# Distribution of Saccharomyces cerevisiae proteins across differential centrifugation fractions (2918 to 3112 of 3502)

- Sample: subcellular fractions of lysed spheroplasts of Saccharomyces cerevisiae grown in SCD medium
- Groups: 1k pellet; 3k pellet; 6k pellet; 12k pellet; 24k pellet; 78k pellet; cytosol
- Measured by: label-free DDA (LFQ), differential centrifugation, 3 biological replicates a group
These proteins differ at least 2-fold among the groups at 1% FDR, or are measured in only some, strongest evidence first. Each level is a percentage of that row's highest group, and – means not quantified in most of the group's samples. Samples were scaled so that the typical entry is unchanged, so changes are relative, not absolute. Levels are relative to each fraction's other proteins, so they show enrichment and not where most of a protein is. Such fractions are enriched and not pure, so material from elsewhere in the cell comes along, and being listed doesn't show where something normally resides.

Gene	Accession	Name	1k pellet	3k pellet	6k pellet	12k pellet	24k pellet	78k pellet	cytosol
FUN30	P31380	ATP-dependent helicase FUN30	43	40	38	44	58	100	62
AYR1	P40471	NADPH-dependent 1-acyldihydroxyacetone phosphate reductase	95	100	82	53	36	–	–
BUD27	P43573	Bud site selection protein 27	36	27	29	37	44	45	100
TGL3	P40308	Triacylglycerol lipase 3	95	100	61	49	34	–	–
COG7	P53195	Conserved oligomeric Golgi complex subunit 7	29	29	35	75	100	63	32
TFC4	P33339	Transcription factor tau 131 kDa subunit	61	73	76	96	100	37	24
NPL3	Q01560	Serine/arginine (SR)-type shuttling mRNA binding protein NPL3	100	83	69	67	77	93	43
CYT2	Q00873	Holocytochrome-c1 synthase	77	100	36	–	–	–	–
YBL086C	P38177	Uncharacterized protein YBL086C	99	100	94	67	31	–	–
YEA6	P39953	Mitochondrial nicotinamide adenine dinucleotide transporter 2	82	100	27	–	–	–	–
SYF1	Q04048	Pre-mRNA-splicing factor SYF1	–	–	16	36	71	100	20
PKH1	Q03407	Serine/threonine-protein kinase PKH1	23	26	19	15	28	100	26
COX10	P21592	Protoheme IX farnesyltransferase, mitochondrial	82	100	26	–	–	–	–
RPA14	P50106	DNA-directed RNA polymerase I subunit RPA14	35	36	54	74	100	88	39
RPB7	P34087	DNA-directed RNA polymerase II subunit RPB7	91	63	44	38	46	51	100
MGA2	P40578	Protein MGA2	100	86	53	26	20	33	–
COX14	P39103	Cytochrome c oxidase assembly protein COX14	76	100	28	–	–	–	–
ARC19	P33204	Actin-related protein 2/3 complex subunit 4	62	54	37	41	53	100	74
YTA6	P40328	Probable 26S proteasome subunit YTA6	57	48	63	50	50	100	30
VTS1	Q08831	RNA-binding protein VTS1	98	100	73	78	56	78	33
POP2	P39008	Poly(A) ribonuclease POP2	76	79	98	100	89	89	42
RGA2	Q06407	Rho-type GTPase-activating protein 2	33	20	68	100	51	24	28
SDS24	P38314	Protein SDS24	36	26	38	52	70	88	100
SIF2	P38262	SIR4-interacting protein SIF2	100	78	91	63	76	77	31
CPS1	P27614	Carboxypeptidase S	79	73	100	61	59	87	45
ISY1	P21374	Pre-mRNA-splicing factor ISY1	37	38	38	39	59	100	37
HSL1	P34244	Probable serine/threonine-protein kinase HSL1	83	64	100	76	46	75	30
FYV6	P53913	Protein FYV6	–	–	–	18	30	100	–
DEP1	P31385	Transcriptional regulatory protein DEP1	45	43	71	83	100	82	32
ARP3	P47117	Actin-related protein 3	73	59	46	52	62	100	69
ARP4	P80428	Actin-related protein 4	100	98	78	74	93	88	37
MRPL31	P14063	Large ribosomal subunit protein mL60	68	100	15	–	–	–	–
GON7	P46984	EKC/KEOPS complex subunit GON7	17	17	–	15	15	–	100
NSE1	Q07913	Non-structural maintenance of chromosomes element 1	34	41	80	100	88	32	–
GBP2	P25555	Serine/arginine (SR)-type shuttling mRNA binding protein GBP2	100	84	84	83	81	74	43
IRA2	P19158	Inhibitory regulator protein IRA2	21	23	56	86	100	63	54
SSF2	Q12153	Ribosome biogenesis protein SSF2	32	28	37	46	57	100	32
SQT1	P35184	Ribosome assembly protein SQT1	49	47	36	35	39	38	100
THO2	P53552	THO complex subunit 2	65	53	40	49	70	100	40
MPE1	P35728	Protein MPE1	45	30	70	53	82	100	16
MCP2	Q06567	ABC1 family protein MCP2	82	100	19	29	11	–	–
BYE1	P36106	Transcription factor BYE1	45	100	32	–	19	–	–
MRC1	P25588	Mediator of replication checkpoint protein 1	100	63	97	89	66	36	25
KIP3	P53086	Kinesin-like protein KIP3	37	30	43	59	76	100	43
SIP1	P32578	SNF1 protein kinase subunit beta-1	35	48	100	59	19	21	31
MRX3	P38172	MIOREX complex component 3	87	100	31	–	–	–	–
SDC1	Q03323	COMPASS component SDC1	68	71	33	41	48	93	100
RPB11	P38902	DNA-directed RNA polymerase II subunit RPB11	97	84	52	44	53	61	100
SRB7	P47822	Mediator of RNA polymerase II transcription subunit 21	56	38	52	76	100	88	40
BUD9	P53226	Bud site selection protein 9	100	75	48	39	31	–	–
PAD1	P33751	Flavin prenyltransferase PAD1, mitochondrial	74	100	19	–	–	–	–
VPS70	P47161	Vacuolar protein sorting-associated protein 70	46	32	100	13	–	–	–
SEC3	P33332	Exocyst complex component SEC3	52	54	75	98	82	100	35
ARE1	P25628	Sterol O-acyltransferase 1	87	79	100	47	–	–	–
HEM25	Q07534	Mitochondrial glycine transporter	80	100	27	–	–	–	–
UTP14	Q04500	U3 small nucleolar RNA-associated protein 14	52	34	36	49	73	100	51
RPC31	P17890	DNA-directed RNA polymerase III subunit RPC7	61	42	64	82	100	85	41
SIP5	P40210	Protein SIP5	24	30	37	40	38	100	38
MEP2	P41948	Ammonium transporter MEP2	93	90	100	73	37	–	–
MOT2	P34909	General negative regulator of transcription subunit 4	67	75	93	100	95	91	43
PFA4	Q12006	Palmitoyltransferase PFA4	68	77	100	30	–	–	–
PPH22	P23595	Serine/threonine-protein phosphatase PP2A-2 catalytic subunit	43	41	43	46	44	35	100
CTK2	P46962	CTD kinase subunit beta	50	27	–	30	39	100	28
SCD6	P45978	Protein SCD6	100	72	52	47	48	82	63
MAK31	P23059	N-alpha-acetyltransferase 38, NatC auxiliary subunit	–	–	28	–	58	100	–
TUB4	P53378	Tubulin gamma chain	57	58	98	37	35	53	100
TRR2	P38816	Thioredoxin reductase 2, mitochondrial	57	100	22	–	–	–	28
KSP1	P38691	Serine/threonine-protein kinase KSP1	36	30	40	38	52	100	40
YNR048W	P53740	Phospholipid-transporting ATPase accessory subunit CRF1	52	32	88	100	79	32	–
ARC35	P53731	Actin-related protein 2/3 complex subunit 2	66	57	46	49	62	100	77
PSP1	P50896	Protein PSP1	100	79	89	90	86	61	38
SRB4	P32569	Mediator of RNA polymerase II transcription subunit 17	65	49	47	66	86	100	39
DIG1	Q03063	Down-regulator of invasive growth 1	58	45	45	49	68	100	46
MDM35	O60200	Mitochondrial distribution and morphology protein 35	75	100	28	–	–	–	–
YHR122W	P38829	MIP18 family protein YHR122W	20	45	25	26	23	–	100
ALY1	P36117	Arrestin-related trafficking adapter 6	–	–	28	72	69	100	25
ENT2	Q05785	Epsin-2	88	80	70	52	39	38	100
PEX31	P53203	Peroxisomal membrane protein PEX31	86	90	100	51	19	50	–
PRP16	P15938	Pre-mRNA-splicing factor ATP-dependent RNA helicase PRP16	–	–	31	24	39	100	24
DBF2	P22204	Cell cycle protein kinase DBF2	63	71	100	96	96	82	37
KRI1	P42846	Protein KRI1	55	41	52	75	86	100	52
ATF1	P40353	Alcohol O-acetyltransferase 1	56	79	100	53	22	–	–
MRPL37	P36532	Large ribosomal subunit protein mL54	91	100	31	–	–	–	–
SRO77	P38163	Lethal(2) giant larvae protein homolog SRO77	74	87	97	100	74	31	–
NCE101	Q02820	Non-classical export protein 1	83	100	28	–	–	–	–
SPT15	P13393	TATA-box-binding protein	100	88	68	78	88	82	41
FBP26	P32604	Fructose-2,6-bisphosphatase	44	41	30	33	38	28	100
BUD2	P33314	Inhibitory regulator protein BUD2/CLA2	39	49	100	90	64	49	–
SRY1	P36007	L-threo-3-hydroxyaspartate ammonia-lyase	38	22	40	77	100	42	93
COQ10	Q08058	Coenzyme Q-binding protein COQ10, mitochondrial	69	100	28	–	–	–	–
CEG1	Q01159	mRNA-capping enzyme subunit alpha	75	61	51	40	52	62	100
SPP41	P38904	Protein SPP41	28	34	42	63	100	39	15
WHI3	P34761	Protein WHI3	100	88	76	74	61	57	39
IBA57	P47158	Iron-sulfur cluster assembly factor IBA57, mitochondrial	73	100	26	–	–	–	–
RPC37	P36121	DNA-directed RNA polymerase III subunit RPC5	59	46	61	79	100	99	46
PAB1	P04147	Polyadenylate-binding protein, cytoplasmic and nuclear	100	95	84	78	73	41	49
SDH6	Q3E785	Succinate dehydrogenase assembly factor 1, mitochondrial	72	100	24	–	–	–	–
CMD1	P06787	Calmodulin	100	91	89	80	71	49	82
PMT5	P52867	Dolichyl-phosphate-mannose--protein mannosyltransferase 5	81	88	100	58	29	–	–
RKM5	Q12367	Ribosomal lysine N-methyltransferase 5	–	–	–	23	39	100	24
FOL2	P51601	GTP cyclohydrolase 1	38	36	77	79	66	65	100
MSH2	P25847	DNA mismatch repair protein MSH2	50	73	80	61	80	100	40
HNT2	P49775	Bis(5'-adenosyl)-triphosphatase	100	100	48	38	–	–	68
HUL5	P53119	E3 ubiquitin-protein ligase HUL5	32	24	22	36	66	100	26
YLR283W	Q05867	Uncharacterized protein YLR283W, mitochondrial	66	74	16	–	–	100	59
RGD3	P38870	Rho-GTPase-activating protein RGD3	–	–	16	53	100	28	41
TMA10	Q06177	Translation machinery-associated protein 10	–	13	–	18	34	100	20
NAS6	P50086	Probable 26S proteasome regulatory subunit p28	49	30	23	22	19	16	100
NPR3	P38742	Nitrogen permease regulator 3	30	36	72	100	98	66	–
TFB4	Q12004	General transcription and DNA repair factor IIH subunit TFB4	41	40	54	72	80	100	34
EFM2	P38347	Protein-lysine N-methyltransferase EFM2	43	–	25	30	33	–	100
CUE2	P36075	Endonuclease CUE2	31	32	25	49	66	100	33
TIM18	Q08749	Mitochondrial import inner membrane translocase subunit TIM18	63	100	30	–	–	–	–
NHP6A	P11632	Non-histone chromosomal protein 6A	47	53	64	64	72	100	39
RPC11	Q04307	DNA-directed RNA polymerase III subunit RPC10	62	41	64	86	100	77	60
FPK1	P53739	Flippase kinase 1	49	39	95	87	74	100	25
ARC15	P40518	Actin-related protein 2/3 complex subunit 5	68	59	48	51	63	100	73
SEC28	P40509	Coatomer subunit epsilon	63	57	47	54	72	61	100
FUI1	P38196	Uridine permease	53	61	90	100	52	–	–
PCL6	P40038	PHO85 cyclin-6	29	30	39	98	100	41	33
NRK1	P53915	Nicotinamide riboside kinase	97	100	55	38	44	37	82
YDJ1	P25491	Mitochondrial protein import protein MAS5	100	95	74	75	76	75	47
PRP8	P33334	Pre-mRNA-splicing factor 8	54	40	45	54	84	100	56
HIP1	P06775	Histidine permease	65	66	100	90	58	–	–
ENV10	Q99382	SRP-independent targeting protein 2	90	91	100	52	31	–	–
OCA2	P53949	Tyrosine-protein phosphatase-like protein OCA2	–	–	–	21	–	–	100
DFR1	P07807	Dihydrofolate reductase	78	100	33	–	–	–	67
STB3	Q12427	Protein STB3	100	64	77	66	74	51	23
UFD1	P53044	Ubiquitin fusion degradation protein 1	63	79	100	58	41	–	70
SOG2	Q08817	Leucine-rich repeat-containing protein SOG2	40	51	92	100	35	–	28
YAE1	P47118	Protein YAE1	–	32	42	36	50	81	100
MEP1/MEP3	P40260	Ammonium transporter MEP1	96	100	85	70	31	–	–
IRE1	P32361	Serine/threonine-protein kinase/endoribonuclease IRE1	73	88	100	66	69	71	27
YKR070W	P36151	Mitochondrial hydrolase YKR070W	93	100	36	–	–	–	–
HIT1	P46973	Protein HIT1	46	41	41	47	59	100	41
EHD3	P28817	Small ribosomal subunit protein mS47	85	100	34	–	–	–	–
APC1	P53886	Anaphase-promoting complex subunit 1	–	–	28	33	40	57	100
RPD3	P32561	Histone deacetylase RPD3	81	69	75	84	100	100	42
EAP1	P36041	Protein EAP1	44	54	59	66	64	100	73
YBR255C-A	Q3E776	Uncharacterized protein YBR255C-A	86	100	34	–	–	–	–
GYP5	Q12344	GTPase-activating protein GYP5	33	42	73	91	21	–	100
MET8	P15807	Siroheme biosynthesis protein MET8	48	51	30	33	54	100	68
AGE2	P40529	ADP-ribosylation factor GTPase-activating protein effector protein 2	42	35	40	39	55	100	42
ATP23	P53722	Mitochondrial inner membrane protease ATP23	82	100	32	–	–	–	–
MTG2	P38860	GTPase MTG2, mitochondrial	87	100	22	–	–	–	–
HOL1	P53389	Protein HOL1	65	81	100	77	26	–	–
TPO2	P53283	Polyamine transporter 2	93	100	98	81	36	–	–
FAU1	P40099	5-formyltetrahydrofolate cyclo-ligase	83	100	53	16	24	20	–
HSK3	P69852	DASH complex subunit HSK3	50	–	–	–	29	100	33
COA3	Q3E7B2	Cytochrome c oxidase assembly factor 3, mitochondrial	87	100	31	–	–	–	–
RRG7	Q08774	Required for respiratory growth protein 7, mitochondrial	47	100	14	–	–	–	15
YPT11	P48559	GTP-binding protein YPT11	100	84	80	57	31	–	–
EAF5	P39995	Chromatin modification-related protein EAF5	65	40	38	54	74	100	37
FLX1	P40464	Mitochondrial FAD carrier protein FLX1	81	100	–	20	–	–	–
UME1	Q03010	Transcriptional regulatory protein UME1	71	66	65	76	94	100	43
YHL018W	P38744	Putative pterin-4-alpha-carbinolamine dehydratase	99	100	27	–	–	–	–
MIX14	Q04341	Mitochondrial intermembrane space cysteine motif-containing protein MIX14	91	100	34	–	–	–	–
NNR1	P40165	NAD(P)H-hydrate epimerase	61	74	36	30	60	100	48
YCG1	Q06680	Condensin complex subunit 3	61	58	100	63	59	20	–
TFG2	P41896	Transcription initiation factor IIF subunit beta	69	33	30	28	29	33	100
BET5	Q03630	Trafficking protein particle complex subunit BET5	–	–	30	74	100	72	–
HAL9	Q12180	Halotolerance protein 9	24	34	63	81	100	60	–
PIC2	P40035	Mitochondrial phosphate carrier protein 2	74	78	26	–	–	–	100
PNT1	P38969	Pentamidine resistance factor, mitochondrial	61	100	20	10	39	–	–
TY2B-GR1	Q12337	Transposon Ty2-GR1 Gag-Pol polyprotein	40	31	24	71	100	25	–
VMA16	P23968	V-type proton ATPase subunit c''	26	33	100	62	30	–	–
RIT1	P23796	tRNA A64-2'-O-ribosylphosphate transferase	51	53	40	32	41	–	100
MCM7	P38132	DNA replication licensing factor MCM7	100	84	68	58	51	28	82
STO1	P34160	Nuclear cap-binding protein complex subunit 1	78	55	46	47	58	64	100
YMD8	Q03697	Putative nucleotide-sugar transporter YMD8	26	31	35	74	100	31	–
PSH1	Q12161	RING finger protein PSH1	–	30	35	75	100	77	82
CUE5	Q08412	Ubiquitin-binding protein CUE5	47	42	53	71	67	62	100
ARP5	P53946	Actin-related protein 5	100	78	70	51	65	77	36
GDI1	P39958	Rab GDP-dissociation inhibitor	59	60	80	100	81	49	90
IGO1	P53897	mRNA stability protein IGO1	36	54	36	48	67	90	100
RPC25	P35718	DNA-directed RNA polymerase III subunit RPC8	73	28	65	87	100	93	43
SPT16	P32558	FACT complex subunit SPT16	45	58	72	78	100	82	55
MRP17	P28778	Small ribosomal subunit protein bS6m	84	100	33	–	–	–	–
EMI1	Q04406	Early meiotic induction protein 1	90	100	33	–	–	–	–
APM4	Q99186	AP-2 complex subunit mu	30	24	35	52	57	100	31
KTR5	P53966	Probable mannosyltransferase KTR5	29	48	57	95	100	31	–
SNF1	P06782	Carbon catabolite-derepressing protein kinase	57	45	48	55	53	55	100
CDC23	P16522	Anaphase-promoting complex subunit CDC23	–	–	33	38	53	100	–
SYN8	P31377	Syntaxin-8	46	35	43	100	65	–	23
MRPL25	P23369	Large ribosomal subunit protein mL59	87	100	28	–	–	–	–
KEL1	P38853	Kelch repeat-containing protein 1	100	77	71	81	47	64	41
FEX2/FEX1	Q08991	Fluoride export protein 2	81	100	100	51	19	–	–
COX5B	P00425	Cytochrome c oxidase subunit 5B, mitochondrial	78	100	28	–	–	–	–
YGL185C	P53100	Putative 2-hydroxyacid dehydrogenase YGL185C	33	38	36	38	51	100	31
HAA1	Q12753	Transcriptional activator HAA1	56	66	93	100	77	54	27
ZRT1	P32804	Zinc-regulated transporter 1	65	83	100	99	73	21	–
IES3	Q12345	Ino eighty subunit 3	91	100	70	47	59	31	–
SPO7	P18410	Sporulation-specific protein SPO7	44	42	49	25	32	100	–
MOT3	P54785	Transcriptional activator/repressor MOT3	81	86	80	74	75	100	36
RPC17	P47076	DNA-directed RNA polymerase III subunit RPC9	66	44	61	85	100	98	45